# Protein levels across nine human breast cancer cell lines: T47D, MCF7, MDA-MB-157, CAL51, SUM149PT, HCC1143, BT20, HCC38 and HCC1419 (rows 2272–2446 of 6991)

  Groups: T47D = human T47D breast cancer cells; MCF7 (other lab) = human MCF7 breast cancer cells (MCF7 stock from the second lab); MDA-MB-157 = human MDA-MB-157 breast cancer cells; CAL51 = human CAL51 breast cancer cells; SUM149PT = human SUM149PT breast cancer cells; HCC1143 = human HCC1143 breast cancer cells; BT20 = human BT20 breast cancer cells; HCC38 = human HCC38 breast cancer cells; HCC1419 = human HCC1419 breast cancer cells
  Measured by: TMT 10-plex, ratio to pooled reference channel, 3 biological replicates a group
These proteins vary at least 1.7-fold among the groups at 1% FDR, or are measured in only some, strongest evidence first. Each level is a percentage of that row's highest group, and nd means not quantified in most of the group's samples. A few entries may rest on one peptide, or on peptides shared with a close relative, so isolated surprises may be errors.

| gene | description | T47D | MCF7 (other lab) | MDA-MB-157 | CAL51 | SUM149PT | HCC1143 | BT20 | HCC38 | HCC1419 |
| --- | --- | --- | --- | --- | --- | --- | --- | --- | --- | --- |
| SUN2 | SUN domain-containing protein 2 | 63 | 31 | 53 | 43 | 58 | 100 | 53 | 46 | 34 |
| NCOA3 | Nuclear receptor coactivator 3 | 42 | 100 | 38 | 43 | 47 | 42 | 59 | 45 | 48 |
| FOXA1 | Hepatocyte nuclear factor 3-alpha | 77 | 64 | 19 | 32 | 24 | 22 | 27 | 20 | 100 |
| SLC6A8 | Sodium- and chloride-dependent creatine transporter 1 | 22 | 26 | 34 | 33 | 100 | 28 | 38 | 42 | 25 |
| BROX | BRO1 domain-containing protein BROX | 82 | 47 | 60 | 40 | 85 | 100 | 62 | 72 | 50 |
| AEBP2 | Zinc finger protein AEBP2 | 43 | 53 | 28 | 100 | 79 | 48 | 44 | 72 | 43 |
| RNF138 | E3 ubiquitin-protein ligase RNF138 | 30 | 32 | 30 | 100 | 41 | 40 | 25 | 67 | 28 |
| ITM2B | Integral membrane protein 2B | 27 | 31 | 32 | 100 | 43 | 55 | 34 | 39 | 45 |
| ATL2 | Atlastin-2 | 36 | 62 | 70 | 71 | 100 | 60 | 80 | 68 | 45 |
| NAGA | Alpha-N-acetylgalactosaminidase | 81 | 54 | 52 | 61 | 35 | 100 | 44 | 78 | 89 |
| C19orf12 | Protein C19orf12 | 27 | 37 | 100 | 37 | 43 | 43 | 45 | 41 | 35 |
| GHDC | GH3 domain-containing protein | 100 | 34 | 41 | 36 | 41 | 41 | 39 | 32 | 57 |
| TMEM120A | Transmembrane protein 120A | 68 | 53 | 100 | 34 | 48 | 31 | 52 | 33 | 49 |
| NCOA7 | Nuclear receptor coactivator 7 | 36 | 48 | 65 | 73 | 100 | 92 | 99 | 86 | 50 |
| ZNF649 | Zinc finger protein 649 | 44 | 22 | 21 | 100 | 46 | 58 | 48 | 57 | 46 |
| CAMKMT | Calmodulin-lysine N-methyltransferase | 64 | 51 | 39 | 100 | 30 | 69 | 32 | 55 | 55 |
| FDFT1 | Squalene synthase | 87 | 45 | 38 | 39 | 47 | 48 | 44 | 100 | 77 |
| ATP11C | Phospholipid-transporting ATPase IG | 48 | 80 | 66 | 100 | 69 | 48 | 75 | 70 | 33 |
| CCAR2 | Cell cycle and apoptosis regulator protein 2 | 76 | 77 | 40 | 90 | 64 | 48 | 51 | 62 | 100 |
| CDKN2C | Cyclin-dependent kinase 4 inhibitor C | 32 | 32 | 37 | 30 | 25 | 100 | 31 | 55 | 38 |
| AARSD1 | Alanyl-tRNA editing protein Aarsd1 | 100 | 35 | 54 | 55 | 90 | 30 | 36 | 59 | 41 |
| KIF14 | Kinesin-like protein KIF14 | 43 | 51 | 66 | 65 | 100 | 55 | 83 | 52 | 40 |
| USP1 | Ubiquitin carboxyl-terminal hydrolase 1 | 42 | 50 | 40 | 100 | 46 | 52 | 48 | 48 | 34 |
| FXYD5 | FXYD domain-containing ion transport regulator 5 | 16 | 13 | 100 | 17 | 49 | 21 | 32 | 21 | 18 |
| PPM1L | Protein phosphatase 1L | 52 | 68 | 27 | 27 | 33 | 23 | 28 | 24 | 100 |
| GPSM2 | G-protein-signaling modulator 2 | 37 | 57 | 36 | 53 | 58 | 52 | 100 | 65 | 42 |
| HMGB3 | high mobility group box 3 | 47 | 83 | 52 | 49 | 100 | 41 | 58 | 54 | 40 |
| ARFGAP3 | ADP-ribosylation factor GTPase-activating protein 3 | 53 | 40 | 91 | 65 | 72 | 100 | 52 | 61 | 91 |
| PRKCE | Protein kinase C epsilon type | 87 | 100 | 64 | 75 | 33 | 44 | 77 | 42 | 52 |
| PIP4K2C | Phosphatidylinositol 5-phosphate 4-kinase type-2 gamma | 87 | 71 | 47 | 40 | 51 | 100 | 73 | 86 | 65 |
| GFER | FAD-linked sulfhydryl oxidase ALR | 44 | 38 | 39 | 39 | 38 | 33 | 32 | 38 | 100 |
| HTATIP2 | Protein HTATIP2 | 74 | 87 | 67 | 35 | 59 | 45 | 100 | 66 | 50 |
| SLC39A11 | Zinc transporter ZIP11 | 100 | 76 | 68 | 47 | 35 | 57 | 46 | 54 | 75 |
| EPB41L5 | Band 4.1-like protein 5 | 34 | 100 | 35 | 60 | 49 | 45 | 46 | 48 | 58 |
| RNF213 | E3 ubiquitin-protein ligase RNF213 | 44 | 53 | 74 | 40 | 43 | 43 | 45 | 56 | 100 |
| DHFR | Dihydrofolate reductase | 73 | 93 | 49 | 100 | 49 | 55 | 56 | 65 | 39 |
| EXPH5 | Exophilin-5 | 100 | 40 | 36 | 39 | 58 | 87 | 58 | 67 | 60 |
| BAIAP2L1 | BAR/IMD domain-containing adapter protein 2-like 1 | 45 | 41 | 60 | 39 | 63 | 54 | 100 | 54 | 60 |
| GRAMD1A | Protein Aster-A | 38 | 42 | 100 | 33 | 46 | 42 | 49 | 47 | 40 |
| STAMBPL1 | AMSH-like protease | 56 | 35 | 86 | 31 | 83 | 100 | 64 | 100 | 50 |
| BST2 | Bone marrow stromal antigen 2 | 100 | 37 | 91 | 36 | 72 | 45 | 93 | 32 | 46 |
| STXBP2 | Syntaxin-binding protein 2 | 99 | 95 | 86 | 82 | 94 | 96 | 100 | 96 | 39 |
| CTDSPL | CTD small phosphatase-like protein | 64 | 27 | 63 | 100 | 48 | 86 | 60 | 51 | 56 |
| ESRP2 | Epithelial splicing regulatory protein 2 | 100 | 96 | 39 | 52 | 64 | 55 | 76 | 61 | 85 |
| ACACA | acetyl-CoA carboxylase alpha | 100 | 43 | 48 | 68 | 41 | 42 | 37 | 65 | 60 |
| PIK3R3 | Phosphatidylinositol 3-kinase regulatory subunit gamma | 68 | 49 | 73 | 35 | 73 | 82 | 42 | 52 | 100 |
| LTBP1 | Latent-transforming growth factor beta-binding protein 1 | 69 | 50 | 100 | 42 | 34 | 43 | 35 | 29 | 42 |
| PPP2R1B | Serine/threonine-protein phosphatase 2A 65 kDa regulatory subunit A beta isoform | 55 | 38 | 77 | 64 | 100 | 50 | 51 | 43 | 40 |
| SLC12A4 | Solute carrier family 12 member 4 | 83 | 37 | 69 | 65 | 100 | 58 | 86 | 70 | 46 |
| CLSPN | Claspin | 45 | 58 | 66 | 89 | 100 | 66 | 73 | 66 | 40 |
| CDC20 | Cell division cycle protein 20 homolog | 38 | 37 | 71 | 68 | 100 | 56 | 58 | 83 | 31 |
| CDH13 | Cadherin-13 | 13 | 16 | 27 | 19 | 100 | 34 | 26 | 16 | 21 |
| TPK1 | Thiamine pyrophosphokinase 1 | 57 | 31 | 31 | 100 | 27 | 30 | 21 | 20 | 36 |
| CDCA7L | Cell division cycle-associated 7-like protein | 45 | 37 | 28 | 31 | 100 | 46 | 52 | 54 | 28 |
| DDB2 | DNA damage-binding protein 2 | 79 | 100 | 48 | 42 | 49 | 35 | 41 | 42 | 50 |
| PTPRK | Receptor-type tyrosine-protein phosphatase kappa | 45 | 96 | 65 | 41 | 91 | 100 | 69 | 91 | 76 |
| KIF7 | Kinesin-like protein KIF7 | 36 | 32 | 83 | 44 | 35 | 51 | 36 | 100 | 39 |
| FLCN | Folliculin | 43 | 58 | 70 | 49 | 46 | 42 | 52 | 40 | 100 |
| GOLGA1 | Golgin subfamily A member 1 | 84 | 66 | 44 | 42 | 43 | 41 | 54 | 49 | 100 |
| PAK2 | Serine/threonine-protein kinase PAK 2 | 100 | 55 | 52 | 41 | 39 | 43 | 42 | 43 | 47 |
| TSC22D2 | TSC22 domain family protein 2 | 30 | 68 | 53 | 45 | 40 | 44 | 50 | 100 | 49 |
| FAM171B | Protein FAM171B | 26 | 39 | 100 | 74 | 40 | 61 | 28 | 34 | 37 |
| RNASEL | 2-5A-dependent ribonuclease | 100 | 90 | 60 | 37 | 64 | 40 | 82 | 49 | 99 |
| CRLF1 | Cytokine receptor-like factor 1 | 35 | 36 | 100 | 29 | 31 | 27 | 29 | 25 | 25 |
| DLX6 | Homeobox protein DLX-6 | 13 | 13 | 27 | 100 | 60 | 61 | 16 | 26 | 21 |
| KLF13 | Krueppel-like factor 13 | 27 | 28 | 67 | 31 | 81 | 100 | 44 | 41 | 33 |
| WDR19 | WD repeat-containing protein 19 | 60 | 48 | 63 | 79 | 33 | 46 | 42 | 56 | 100 |
| YBX3 | Y-box-binding protein 3 | 41 | 51 | 44 | 64 | 86 | 92 | 100 | 72 | 51 |
| DNAJC6 | Auxilin | 48 | 50 | 75 | 27 | 44 | 100 | 62 | 40 | 43 |
| GPC6 | Glypican-6 | 100 | 28 | 53 | 19 | 38 | 18 | 21 | 22 | 19 |
| TINAGL1 | Tubulointerstitial nephritis antigen-like | 24 | 10 | 13 | 18 | 100 | 58 | 52 | 47 | 16 |
| NAGK | N-acetyl-D-glucosamine kinase | 67 | 75 | 72 | 36 | 62 | 91 | 84 | 64 | 100 |
| WFS1 | Wolframin | 96 | 61 | 44 | 36 | 37 | 42 | 78 | 51 | 100 |
| PANK2 | Pantothenate kinase 2, mitochondrial | 48 | 32 | 63 | 32 | 68 | 46 | 76 | 100 | 47 |
| PXMP4 | Peroxisomal membrane protein 4 | 79 | 32 | 29 | 25 | 28 | 38 | 39 | 29 | 100 |
| CNBP | CCHC-type zinc finger nucleic acid binding protein | 37 | 59 | 47 | 90 | 48 | 95 | 100 | 42 | 74 |
| SEL1L | Protein sel-1 homolog 1 | 100 | 70 | 59 | 40 | 46 | 55 | 42 | 61 | 78 |
| ZNF146 | Zinc finger protein OZF | 30 | 55 | 59 | 100 | 42 | 60 | 69 | 52 | 38 |
| ATP11B | Phospholipid-transporting ATPase IF | 51 | 59 | 57 | 38 | 68 | 71 | 88 | 100 | 71 |
| KIF21A | Kinesin-like protein KIF21A | 94 | 81 | 41 | 50 | 71 | 50 | 64 | 56 | 100 |
| TMEM181 | Transmembrane protein 181 | 50 | 62 | 81 | 58 | 78 | 63 | 58 | 27 | 100 |
| MAB21L4 | Protein mab-21-like 4 | 31 | 25 | 32 | 22 | 47 | 100 | 67 | 66 | 88 |
| RABEP2 | Rab GTPase-binding effector protein 2 | 50 | 69 | 54 | 43 | 40 | 42 | 53 | 42 | 100 |
| RAB20 | Ras-related protein Rab-20 | 100 | 39 | 70 | 34 | 30 | 46 | 55 | 38 | 63 |
| TWF2 | Twinfilin-2 | 42 | 39 | 52 | 100 | 85 | 76 | 65 | 47 | 47 |
| KDSR | 3-ketodihydrosphingosine reductase | 43 | 32 | 44 | 38 | 100 | 87 | 44 | 67 | 44 |
| OTUB1 | Ubiquitin thioesterase OTUB1 | 68 | 57 | 44 | 48 | 51 | 44 | 40 | 62 | 100 |
| MGAT4A | Alpha-1,3-mannosyl-glycoprotein 4-beta-N-acetylglucosaminyltransferase A | 29 | 55 | 25 | 27 | 33 | 59 | 30 | 32 | 100 |
| PSMB10 | Proteasome subunit beta type-10 | 28 | 29 | 71 | 33 | 79 | 35 | 100 | 65 | 29 |
| PHKA2 | Phosphorylase b kinase regulatory subunit alpha, liver isoform | 100 | 59 | 65 | 46 | 48 | 36 | 46 | 42 | 90 |
| CHAC2 | Glutathione-specific gamma-glutamylcyclotransferase 2 | 48 | 52 | 56 | 80 | 70 | 63 | 85 | 100 | 36 |
| GLT8D1 | Glycosyltransferase 8 domain-containing protein 1 | 100 | 50 | 49 | 48 | 33 | 40 | 38 | 36 | 82 |
| DCAF5 | DDB1- and CUL4-associated factor 5 | 71 | 100 | 40 | 59 | 49 | 47 | 34 | 76 | 73 |
| NBEAL2 | Neurobeachin-like protein 2 | 100 | 85 | 37 | 61 | 42 | 58 | 52 | 47 | 87 |
| NECTIN4 | Nectin-4 | 100 | 53 | 42 | 36 | 61 | 58 | 42 | 49 | 50 |
| APPL1 | DCC-interacting protein 13-alpha | 60 | 44 | 40 | 48 | 51 | 62 | 65 | 40 | 100 |
| CCND3 | G1/S-specific cyclin-D3 | 79 | 100 | 51 | 38 | 29 | 43 | 53 | 38 | 80 |
| NOS1AP | Carboxyl-terminal PDZ ligand of neuronal nitric oxide synthase protein | 38 | 100 | 36 | 72 | 36 | 55 | 44 | 43 | 53 |
| PGAP6 | Post-GPI attachment to proteins factor 6 | 85 | 60 | 28 | 25 | 35 | 27 | 30 | 52 | 100 |
| TYW3 | tRNA wybutosine-synthesizing protein 3 homolog | 32 | 40 | 54 | 60 | 53 | 51 | 50 | 100 | 42 |
| IDH1 | Isocitrate dehydrogenase [NADP] cytoplasmic | 40 | 71 | 46 | 56 | 60 | 48 | 100 | 61 | 83 |
| MYC | Myc proto-oncogene protein | 49 | 61 | 46 | 64 | 100 | 74 | 73 | 76 | 24 |
| EOGT | EGF domain-specific O-linked N-acetylglucosamine transferase | 41 | 36 | 40 | 60 | 50 | 64 | 100 | 51 | 42 |
| DPH6 | Diphthine--ammonia ligase | 100 | 45 | 40 | 49 | 54 | 40 | 42 | 42 | 34 |
| BTN3A2 | Butyrophilin subfamily 3 member A2 | 39 | 20 | 100 | 15 | 44 | 19 | 19 | 40 | 24 |
| COPZ2 | Coatomer subunit zeta-2 | 65 | 33 | 31 | 32 | 26 | 92 | 42 | 100 | 92 |
| CYC1 | Cytochrome c1, heme protein, mitochondrial | 57 | 68 | 64 | 49 | 67 | 54 | 47 | 39 | 100 |
| HDHD2 | Haloacid dehalogenase-like hydrolase domain-containing protein 2 | 59 | 41 | 43 | 57 | 33 | 48 | 37 | 100 | 44 |
| MICB | MHC class I polypeptide-related sequence B | 54 | 51 | 25 | 56 | 30 | 59 | 35 | 74 | 100 |
| TMF1 | TATA element modulatory factor | 59 | 64 | 40 | 63 | 57 | 49 | 83 | 50 | 100 |
| KLK6 | Kallikrein-6 | 25 | 24 | 23 | 22 | 24 | 100 | 54 | 64 | 28 |
| CUEDC2 | CUE domain-containing protein 2 | 100 | 58 | 81 | 99 | 81 | 72 | 41 | 57 | 45 |
| GPD2 | Glycerol-3-phosphate dehydrogenase, mitochondrial | 43 | 100 | 39 | 68 | 74 | 56 | 65 | 67 | 57 |
| SMARCC1 | SWI/SNF complex subunit SMARCC1 | 41 | 67 | 51 | 78 | 100 | 71 | 97 | 48 | 56 |
| USP30 | Ubiquitin carboxyl-terminal hydrolase 30 | 85 | 63 | 52 | 38 | 30 | 35 | 34 | 53 | 100 |
| SH3PXD2A | SH3 and PX domain-containing protein 2A | 21 | 28 | 62 | 97 | 51 | 89 | 37 | 43 | 100 |
| TRIM24 | Transcription intermediary factor 1-alpha | 47 | 100 | 52 | 76 | 39 | 89 | 66 | 59 | 57 |
| ZFP36L2 | mRNA decay activator protein ZFP36L2 | 53 | 50 | 53 | 91 | 100 | 51 | 60 | 36 | 34 |
| NAPG | Gamma-soluble NSF attachment protein | 41 | 60 | 64 | 44 | 100 | 91 | 63 | 95 | 61 |
| CTDP1 | RNA polymerase II subunit A C-terminal domain phosphatase | 45 | 47 | 36 | 61 | 45 | 100 | 37 | 77 | 38 |
| FAM185A | Protein FAM185A | 50 | 100 | 62 | 62 | 67 | 50 | 40 | 26 | 86 |
| COX7C | Cytochrome c oxidase subunit 7C, mitochondrial | 81 | 81 | 41 | 62 | 56 | 49 | 45 | 37 | 100 |
| ANXA4 | Annexin A4 | 42 | 51 | 48 | 100 | 43 | 76 | 41 | 48 | 63 |
| AGRN | Agrin | 72 | 50 | 70 | 100 | 54 | 54 | 69 | 53 | 37 |
| GOLGA2 | Golgin subfamily A member 2 | 66 | 52 | 45 | 40 | 46 | 48 | 54 | 44 | 100 |
| GUF1 | Translation factor GUF1, mitochondrial | 33 | 35 | 39 | 41 | 49 | 35 | 52 | 54 | 100 |
| SC5D | Lathosterol oxidase | 100 | 51 | 33 | 53 | 51 | 44 | 56 | 44 | 52 |
| RAB3IL1 | Guanine nucleotide exchange factor for Rab-3A | 37 | 44 | 100 | 40 | 50 | 68 | 35 | 46 | 30 |
| PTBP2 | Polypyrimidine tract-binding protein 2 | 34 | 65 | 100 | 59 | 70 | 40 | 39 | 41 | 32 |
| BCL2L12 | Bcl-2-like protein 12 | 49 | 58 | 45 | 54 | 56 | 76 | 100 | 62 | 33 |
| CERS1 | Ceramide synthase 1 | 34 | 64 | 89 | 100 | 31 | 43 | 27 | 33 | 30 |
| PPIP5K1 | Inositol hexakisphosphate and diphosphoinositol-pentakisphosphate kinase 1 | 100 | 33 | 43 | 33 | 44 | 33 | 60 | 36 | 50 |
| EPN1 | Epsin-1 | 49 | 61 | 100 | 49 | 45 | 53 | 39 | 46 | 53 |
| GPHN | Gephyrin | 100 | 91 | 38 | 95 | 71 | 74 | 69 | 94 | 91 |
| PHYHD1 | Phytanoyl-CoA dioxygenase domain-containing protein 1 | 100 | 17 | 22 | 55 | 17 | 22 | 36 | 17 | 30 |
| KALRN | Kalirin | 34 | 86 | 26 | 22 | 18 | 21 | 18 | 22 | 100 |
| NCK1 | SH2/SH3 adapter protein NCK1 | 100 | 78 | 39 | 79 | 96 | 79 | 80 | 93 | 71 |
| PYGO1 | Pygopus homolog 1 | 43 | 22 | 94 | 100 | 52 | 62 | 39 | 56 | 27 |
| MCM8 | DNA helicase MCM8 | 61 | 61 | 60 | 98 | 47 | 53 | 55 | 100 | 38 |
| ZCCHC9 | Zinc finger CCHC domain-containing protein 9 | 37 | 47 | 46 | 100 | 40 | 50 | 52 | 45 | 53 |
| SEC14L2 | SEC14-like protein 2 | 37 | 30 | 41 | 34 | 50 | 100 | 59 | 55 | 41 |
| MBNL2 | Muscleblind-like protein 2 | 37 | 27 | 72 | 30 | 44 | 45 | 100 | 41 | 59 |
| PRXL2A | Peroxiredoxin-like 2A | 64 | 100 | 29 | 61 | 62 | 44 | 32 | 55 | 50 |
| DUSP12 | Dual specificity protein phosphatase 12 | 60 | 39 | 46 | 65 | 60 | 53 | 72 | 100 | 45 |
| LRP6 | Low-density lipoprotein receptor-related protein 6 | 30 | 31 | 28 | 71 | 52 | 42 | 50 | 100 | 32 |
| MAN2B2 | Epididymis-specific alpha-mannosidase | 83 | 70 | 59 | 54 | 47 | 37 | 59 | 42 | 100 |
| PECR | Peroxisomal trans-2-enoyl-CoA reductase | 38 | 48 | 36 | 66 | 39 | 35 | 32 | 65 | 100 |
| ZNF644 | Zinc finger protein 644 | 52 | 53 | 41 | 88 | 100 | 65 | 74 | 100 | 61 |
| TAX1BP1 | Tax1-binding protein 1 | 43 | 54 | 65 | 42 | 54 | 39 | 100 | 42 | 92 |
| DYNC1LI2 | Cytoplasmic dynein 1 light intermediate chain 2 | 48 | 55 | 72 | 41 | 90 | 66 | 100 | 82 | 67 |
| LRRC41 | Leucine-rich repeat-containing protein 41 | 41 | 67 | 84 | 83 | 51 | 38 | 35 | 37 | 100 |
| VPS13D | Intermembrane lipid transfer protein VPS13D | 84 | 52 | 61 | 38 | 50 | 45 | 46 | 52 | 100 |
| HECTD4 | HECT domain containing E3 ubiquitin protein ligase 4 | 60 | 57 | 48 | 40 | 39 | 47 | 44 | 47 | 100 |
| FAM120C | Constitutive coactivator of PPAR-gamma-like protein 2 | 96 | 100 | 53 | 57 | 66 | 43 | 43 | 37 | 77 |
| FAM3C | Protein FAM3C | 39 | 44 | 47 | 42 | 52 | 99 | 57 | 100 | 63 |
| ACAD10 | Acyl-CoA dehydrogenase family member 10 | 100 | 51 | 49 | 46 | 46 | 40 | 41 | 35 | 54 |
| HOMER2 | Homer protein homolog 2 | 42 | 100 | 34 | 30 | 22 | 50 | 21 | 43 | 44 |
| GSS | Glutathione synthetase | 73 | 46 | 59 | 44 | 42 | 53 | 93 | 57 | 100 |
| GLB1L | Beta-galactosidase-1-like protein | 29 | 19 | 21 | 19 | 12 | 28 | 16 | 100 | 27 |
| CYB5A | Cytochrome b5 | 57 | 48 | 39 | 74 | 52 | 100 | 38 | 39 | 66 |
| RAB11FIP5 | Rab11 family-interacting protein 5 | 51 | 35 | 100 | 43 | 82 | 50 | 94 | 66 | 63 |
| ATAD2B | ATPase family AAA domain-containing protein 2B | 52 | 100 | 57 | 68 | 44 | 44 | 53 | 41 | 95 |
| CDCA2 | Cell division cycle-associated protein 2 | 48 | 49 | 48 | 97 | 100 | 76 | 60 | 67 | 42 |
| DPY19L1 | Protein C-mannosyl-transferase DPY19L1 | 61 | 59 | 100 | 84 | 47 | 62 | 44 | 37 | 27 |
| LRSAM1 | E3 ubiquitin-protein ligase LRSAM1 | 100 | 57 | 41 | 42 | 42 | 43 | 54 | 37 | 80 |
| ZNF467 | Zinc finger protein 467 | 75 | 100 | 35 | 66 | 30 | 68 | 36 | 28 | 92 |
| KIF4A | Chromosome-associated kinesin KIF4A | 43 | 59 | 56 | 67 | 71 | 100 | 62 | 97 | 41 |
| SYK | Tyrosine-protein kinase SYK | 95 | 82 | 41 | 38 | 53 | 42 | 100 | 78 | 42 |
| NPC1 | NPC intracellular cholesterol transporter 1 | 43 | 52 | 45 | 44 | 73 | 100 | 38 | 100 | 42 |
| CERT1 | Ceramide transfer protein | 53 | 69 | 47 | 100 | 37 | 46 | 50 | 43 | 73 |
| PSMB8 | Proteasome subunit beta type-8 | 52 | 33 | 72 | 37 | 100 | 46 | 95 | 64 | 43 |
| MAGED1 | melanoma antigen family D, 1 | 99 | 96 | 99 | 69 | 36 | 52 | 77 | 53 | 100 |
| SLC9A1 | Sodium/hydrogen exchanger 1 | 51 | 54 | 42 | 36 | 40 | 38 | 40 | 34 | 100 |
| PRR11 | Proline-rich protein 11 | 38 | 82 | 84 | 59 | 100 | 88 | 64 | 76 | 37 |
| KCTD14 | BTB/POZ domain-containing protein KCTD14 | 30 | 28 | 24 | 62 | 25 | 36 | 28 | 100 | 31 |